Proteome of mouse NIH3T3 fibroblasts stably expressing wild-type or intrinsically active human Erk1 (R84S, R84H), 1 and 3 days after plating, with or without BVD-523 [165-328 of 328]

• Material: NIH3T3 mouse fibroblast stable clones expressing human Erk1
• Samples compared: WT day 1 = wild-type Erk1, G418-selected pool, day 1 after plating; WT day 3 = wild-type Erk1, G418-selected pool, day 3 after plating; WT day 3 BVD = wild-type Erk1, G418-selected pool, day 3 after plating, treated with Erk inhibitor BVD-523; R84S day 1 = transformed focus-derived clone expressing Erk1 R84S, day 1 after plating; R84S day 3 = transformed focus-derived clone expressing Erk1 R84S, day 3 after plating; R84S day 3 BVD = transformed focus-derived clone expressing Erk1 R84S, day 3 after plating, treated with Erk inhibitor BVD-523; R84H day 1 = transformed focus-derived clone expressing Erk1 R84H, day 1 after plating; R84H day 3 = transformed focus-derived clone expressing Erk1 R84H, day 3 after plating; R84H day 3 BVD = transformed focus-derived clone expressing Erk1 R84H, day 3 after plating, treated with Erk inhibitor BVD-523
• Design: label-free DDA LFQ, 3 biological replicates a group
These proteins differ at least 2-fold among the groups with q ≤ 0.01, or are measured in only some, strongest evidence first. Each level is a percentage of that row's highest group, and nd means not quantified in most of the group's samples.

Gene,Description,WT day 1,WT day 3,WT day 3 BVD,R84S day 1,R84S day 3,R84S day 3 BVD,R84H day 1,R84H day 3,R84H day 3 BVD
Dvl2,Segment polarity protein dishevelled homolog DVL-2,32,67,78,49,73,75,50,99,100
Slc6a9,Sodium- and chloride-dependent glycine transporter 1,74,100,100,40,48,47,26,54,43
Pmvk,Phosphomevalonate kinase,34,62,66,55,87,97,51,94,100
Vcam1,Vascular cell adhesion protein 1,61,100,66,74,41,26,63,34,38
Chek1,Serine/threonine-protein kinase Chk1,73,38,33,100,74,74,94,48,50
Lmf1,Lipase maturation factor 1,nd,57,100,38,31,30,39,46,31
Kpna2,Importin subunit alpha-1,100,49,53,88,68,69,78,47,53
Thbs1,Thrombospondin-1,33,100,57,33,54,37,27,45,27
Fmnl2,Formin-like protein 2,52,58,39,54,73,62,54,100,81
Tpm4,Tropomyosin alpha-4 chain,65,49,54,91,66,68,100,73,74
Wfs1,Wolframin,100,74,63,74,51,42,69,45,50
Armcx3,Armadillo repeat-containing X-linked protein 3,44,80,97,40,71,74,50,86,100
Ociad1,OCIA domain-containing protein 1,100,75,61,90,59,46,83,52,53
Sass6,Spindle assembly abnormal protein 6 homolog,82,38,38,78,71,65,100,50,43
Itga5,Integrin alpha-5,100,73,55,81,58,44,58,50,44
Plpp3,Phospholipid phosphatase 3,61,53,41,91,50,38,100,83,73
Copz2,Coatomer subunit zeta-2,99,94,100,58,37,46,56,42,41
Lipa,Lysosomal acid lipase/cholesteryl ester hydrolase,62,94,100,33,73,74,32,71,89
Mad2l1,Mitotic spindle assembly checkpoint protein MAD2A,41,58,69,47,76,100,49,80,72
Cav2,Caveolin-2,90,70,57,100,66,47,84,48,44
Anxa8,Annexin A8,89,78,100,40,43,56,26,28,27
Lhfpl6,LHFPL tetraspan subfamily member 6 protein,100,nd,nd,97,32,26,52,30,32
Ank2,Ankyrin-2,77,86,100,39,63,66,44,70,70
Uqcrh,"Cytochrome b-c1 complex subunit 6, mitochondrial",100,65,61,83,59,44,73,55,36
Cdkn1b,Cyclin-dependent kinase inhibitor 1B,46,87,100,43,65,91,48,70,85
Itga3,Integrin alpha-3,72,99,87,35,100,66,29,60,38
Paox,Peroxisomal N(1)-acetyl-spermine/spermidine oxidase,49,73,84,53,66,81,35,74,100
Flnc,Filamin-C,100,82,82,58,48,49,50,46,42
Fkbp7,Peptidyl-prolyl cis-trans isomerase FKBP7,85,76,100,56,46,39,49,45,42
Slc4a7,Sodium bicarbonate cotransporter 3,99,33,36,100,67,37,74,65,33
Phgdh,D-3-phosphoglycerate dehydrogenase,70,95,100,52,69,76,45,62,62
Klf4,Krueppel-like factor 4,56,82,100,nd,90,83,34,65,60
Shcbp1,SHC SH2 domain-binding protein 1,83,46,50,64,40,55,100,36,45
Adgrl2,Adhesion G protein-coupled receptor L2,90,71,100,57,64,40,47,32,40
Ptpre,Receptor-type tyrosine-protein phosphatase epsilon,76,44,44,68,68,74,91,92,100
Mvd,Diphosphomevalonate decarboxylase,29,30,43,34,58,52,49,100,79
Aldh1l2,Mitochondrial 10-formyltetrahydrofolate dehydrogenase,90,100,97,51,55,51,43,59,65
Hmga1,High mobility group protein HMG-I/HMG-Y,74,49,42,92,98,84,98,87,100
Myo1b,Unconventional myosin-Ib,56,49,54,71,69,63,100,98,99
Cdc42ep3,Cdc42 effector protein 3,nd,65,63,100,54,41,74,37,32
Acsl4,Long-chain-fatty-acid--CoA ligase 4,44,60,59,79,88,82,79,94,100
Nasp,Nuclear autoantigenic sperm protein,50,63,71,62,88,100,57,78,80
Lmcd1,LIM and cysteine-rich domains protein 1,52,78,100,37,29,31,69,30,36
Iqsec1,IQ motif and SEC7 domain-containing protein 1,75,87,100,53,63,60,50,63,57
Ccdc80,Coiled-coil domain-containing protein 80,81,88,100,45,56,44,48,36,36
Tspan4,Tetraspanin-4,77,79,80,100,47,53,95,50,39
Ehbp1,EH domain-binding protein 1,54,91,100,44,42,58,31,32,44
Tmem106a,Transmembrane protein 106A,78,99,100,49,57,56,38,58,62
Rbp1,Retinol-binding protein 1,36,37,41,74,70,75,100,90,92
Aldh18a1,Delta-1-pyrroline-5-carboxylate synthase,91,89,100,58,68,60,44,64,63
Metap2,Methionine aminopeptidase 2,100,79,84,76,52,56,74,47,49
Lrch2,Leucine-rich repeat and calponin homology domain-containing protein 2,nd,35,nd,59,73,73,68,75,100
Cd82,CD82 antigen,70,100,82,57,44,62,54,38,41
Cks1b,Cyclin-dependent kinases regulatory subunit 1,54,37,31,66,81,100,62,56,63
Wls,Protein wntless homolog,90,75,49,100,55,49,99,60,55
Thbd,Thrombomodulin,100,73,58,62,32,36,59,60,42
Ankh,Mineralization regulator ANKH,46,49,47,74,88,61,73,100,86
Palld,Palladin,100,85,83,100,52,56,97,47,44
Stard4,StAR-related lipid transfer protein 4,47,38,55,49,100,89,52,84,85
Itgb5,Integrin beta-5,79,95,97,64,100,78,40,82,69
Cdk1,Cyclin-dependent kinase 1,67,49,46,68,90,100,70,76,77
Adpgk,ADP-dependent glucokinase,100,72,73,89,64,47,80,57,48
Msrb3,"Methionine-R-sulfoxide reductase B3, mitochondrial",67,81,100,75,61,62,71,46,56
Frmd4a,FERM domain-containing protein 4A,53,38,nd,100,72,70,93,56,71
Ldlr,Low-density lipoprotein receptor,35,73,74,67,84,96,51,94,100
Hm13,Signal peptide peptidase,100,80,63,95,61,41,72,53,58
Ccnb1,G2/mitotic-specific cyclin-B1,90,nd,nd,100,43,nd,68,38,nd
Dis3l2,DIS3-like exonuclease 2,60,68,58,49,56,34,50,100,92
Glipr2,Golgi-associated plant pathogenesis-related protein 1,100,81,77,69,39,40,69,48,55
Rflnb,Refilin-B,92,97,100,38,53,78,49,59,73
Sdc2,Syndecan-2,71,56,42,94,45,43,100,38,41
Tor3a,Torsin-3A,81,100,75,47,38,37,62,44,44
Ermp1,Endoplasmic reticulum metallopeptidase 1,54,54,53,63,75,46,100,94,98
Adgra2,Adhesion G protein-coupled receptor A2,nd,44,35,36,54,63,59,100,92
Bola1,BolA-like protein 1,62,84,100,46,75,77,56,78,82
Uck2,Uridine-cytidine kinase 2,91,48,47,100,53,64,97,56,61
Tspo,Translocator protein,94,75,43,100,62,36,73,66,44
Gpd2,"Glycerol-3-phosphate dehydrogenase, mitochondrial",72,59,48,100,87,75,92,91,85
Lox,Protein-lysine 6-oxidase,70,100,89,68,44,48,69,42,50
Aif1l,Allograft inflammatory factor 1-like,100,63,74,85,69,75,44,51,42
Ect2,Protein ECT2,65,nd,nd,100,41,51,68,39,40
Sparc,SPARC,86,88,100,67,48,53,57,52,47
Akap13,A-kinase anchor protein 13,39,53,83,62,76,82,42,66,100
Ctsb,Cathepsin B,44,41,43,69,48,58,100,74,59
Klhl22,Kelch-like protein 22,70,91,100,57,52,57,45,50,54
B3glct,"Beta-1,3-glucosyltransferase",43,42,60,61,75,56,74,100,82
Spin1,Spindlin-1,41,45,40,53,81,100,64,93,91
Aen,Apoptosis-enhancing nuclease,88,57,48,100,61,75,95,40,60
Acsl3,Fatty acid CoA ligase Acsl3,42,66,62,63,88,80,68,100,100
Camsap2,Calmodulin-regulated spectrin-associated protein 2,53,36,41,40,57,90,51,88,100
Ndrg1,Protein NDRG1,57,70,100,46,64,75,37,68,59
Abcb10,"ATP-binding cassette sub-family B member 10, mitochondrial",36,42,38,48,61,58,60,100,59
Mkln1,Muskelin,51,48,56,98,60,66,100,57,44
Cox6b1,Cytochrome c oxidase subunit 6B1,86,40,45,100,63,44,81,60,46
Chaf1b,Chromatin assembly factor 1 subunit B,95,62,39,100,90,96,94,82,69
Tbc1d17,TBC1 domain family member 17,59,95,100,50,82,86,60,80,90
Tsc22d1,TSC22 domain family protein 1,43,84,78,39,84,73,52,100,87
Stmn1,Stathmin,44,79,74,46,88,95,49,99,100
Arhgef10,Rho guanine nucleotide exchange factor 10,59,80,100,43,47,50,49,60,70
Prrx1,Paired mesoderm homeobox protein 1,56,58,43,62,88,70,56,97,100
Galnt10,Polypeptide N-acetylgalactosaminyltransferase 10,100,79,54,46,36,50,nd,43,nd
Znf385a,Zinc finger protein 385A,50,100,84,nd,69,63,nd,nd,41
Tdrkh,Tudor and KH domain-containing protein,100,74,72,95,74,38,65,56,62
Hmgb2,High mobility group protein B2,40,70,61,65,90,86,84,98,100
Kdm3b,Lysine-specific demethylase 3B,40,49,56,69,85,84,57,100,95
Gstt3,Glutathione S-transferase theta-3,79,84,100,44,56,46,51,51,58
Qsox2,Sulfhydryl oxidase 2,100,70,53,89,69,47,82,76,52
Serpinh1,Serpin H1,100,84,93,54,55,53,55,53,49
Erf,ETS domain-containing transcription factor ERF,54,38,85,39,86,85,56,64,100
Dag1,Dystroglycan 1,65,100,89,49,94,86,52,87,76
Ankrd28,Serine/threonine-protein phosphatase 6 regulatory ankyrin repeat subunit A,67,55,41,100,65,57,99,46,54
Atp6v1f,V-type proton ATPase subunit F,47,79,87,48,75,78,69,91,100
Cip2a,Protein CIP2A,61,75,81,46,87,100,39,78,79
Pom121,Nuclear envelope pore membrane protein POM 121,83,72,45,82,100,68,70,95,86
Tpt1,Translationally-controlled tumor protein,80,48,51,100,63,61,95,84,68
Ddost,Dolichyl-diphosphooligosaccharide--protein glycosyltransferase 48 kDa subunit,100,68,59,85,77,48,84,81,67
Atad2,ATPase family AAA domain-containing protein 2,57,44,42,92,72,55,100,51,42
Phc2,Polyhomeotic-like protein 2,70,54,45,100,74,69,95,80,73
Cd44,CD44 antigen,91,48,49,100,79,74,96,85,72
Swi5,DNA repair protein SWI5 homolog,70,66,45,92,92,100,92,76,98
Mvk,Mevalonate kinase,42,66,79,52,87,92,46,94,100
Agpat4,1-acyl-sn-glycerol-3-phosphate acyltransferase delta,100,79,80,91,51,42,54,44,46
Wipf1,WAS/WASL-interacting protein family member 1,67,56,45,80,62,81,100,86,91
Man1a2,"Mannosyl-oligosaccharide 1,2-alpha-mannosidase IB",100,73,41,85,89,55,82,78,68
Pcolce,Procollagen C-endopeptidase enhancer 1,100,98,86,72,52,54,74,46,46
Col4a1,Collagen alpha-1(IV) chain,85,64,50,85,47,47,100,42,41
Prkci,Protein kinase C iota type,77,92,100,74,72,88,74,55,46
Far1,Fatty acyl-CoA reductase 1,47,75,61,46,100,86,55,94,93
Igfbp6,Insulin-like growth factor-binding protein 6,100,66,61,72,75,41,56,52,52
Rpn1,Dolichyl-diphosphooligosaccharide--protein glycosyltransferase subunit 1,100,71,59,78,69,49,76,73,58
Slc25a24,Mitochondrial adenyl nucleotide antiporter SLC25A24,71,61,49,100,91,71,97,87,86
Gstm1,Glutathione S-transferase Mu 1,80,89,100,55,58,68,44,52,54
Zmiz1/Zmiz2,Zinc finger MIZ domain-containing protein 1,44,72,86,50,81,100,61,71,87
Pole,DNA polymerase epsilon catalytic subunit A,69,53,44,74,100,93,83,81,89
Mogs,Mannosyl-oligosaccharide glucosidase,100,71,62,62,50,46,63,43,47
Hnrnpa0,Heterogeneous nuclear ribonucleoprotein A0,71,53,49,73,100,74,67,83,72
Ifrd1,Interferon-related developmental regulator 1,65,43,54,100,46,66,87,45,51
Dpcd,Protein DPCD,66,100,92,55,67,87,41,68,70
Cpne8,Copine-8,99,60,45,100,58,42,48,56,41
Fads1,Acyl-CoA (8-3)-desaturase,53,65,47,58,83,65,52,100,74
Soat1,Sterol O-acyltransferase 1,81,61,56,77,69,45,100,85,78
Dnajb12,DnaJ homolog subfamily B member 12,93,61,46,88,74,79,100,78,63
Ifitm3,Interferon-induced transmembrane protein 3,48,55,43,96,85,72,91,100,95
Hmgb3,High mobility group protein B3,46,53,61,55,98,87,71,89,100
Mettl21A,Protein N-lysine methyltransferase METTL21A,69,87,89,49,89,91,54,79,100
Marcksl1,MARCKS-related protein,99,45,47,100,59,66,97,55,63
Bcl10,B-cell lymphoma/leukemia 10,48,58,64,100,62,84,78,81,66
Rpl38,Large ribosomal subunit protein eL38,100,64,48,93,98,56,79,80,60
Casp3,Caspase-3,48,57,55,66,83,86,80,100,89
Efhd2,EF-hand domain-containing protein D2,46,54,57,79,82,82,78,89,100
Ythdc1,YTH domain-containing protein 1,65,77,45,76,100,75,59,75,69
Vkorc1l1,Vitamin K epoxide reductase complex subunit 1-like protein 1,100,49,51,87,89,45,82,75,52
Stmn2,Stathmin-2,50,69,86,55,75,94,58,87,100
Tspan9,Tetraspanin-9,100,71,71,76,61,45,46,47,46
Zfp36l2,mRNA decay activator protein ZFP36L2,77,100,57,83,77,65,67,74,45
Ppp1r11,E3 ubiquitin-protein ligase PPP1R11,69,85,100,59,86,88,47,74,76
Tfrc,Transferrin receptor protein 1,53,57,48,97,75,62,100,56,46
Orc2,Origin recognition complex subunit 2,74,46,61,100,97,62,87,90,63
Sdc4,Syndecan-4,63,86,49,100,60,53,85,56,46
Dnajc25,DnaJ homolog subfamily C member 25,85,78,64,95,67,49,100,64,52
Ndufa8,NADH dehydrogenase [ubiquinone] 1 alpha subcomplex subunit 8,83,80,71,82,58,48,100,74,71
Cdkn2aipnl,CDKN2AIP N-terminal-like protein,65,65,53,59,97,100,50,82,85
Acsf3,"Malonate--CoA ligase ACSF3, mitochondrial",100,93,66,49,66,67,71,95,86
Smdt1,"Essential MCU regulator, mitochondrial",89,68,50,92,100,59,75,97,78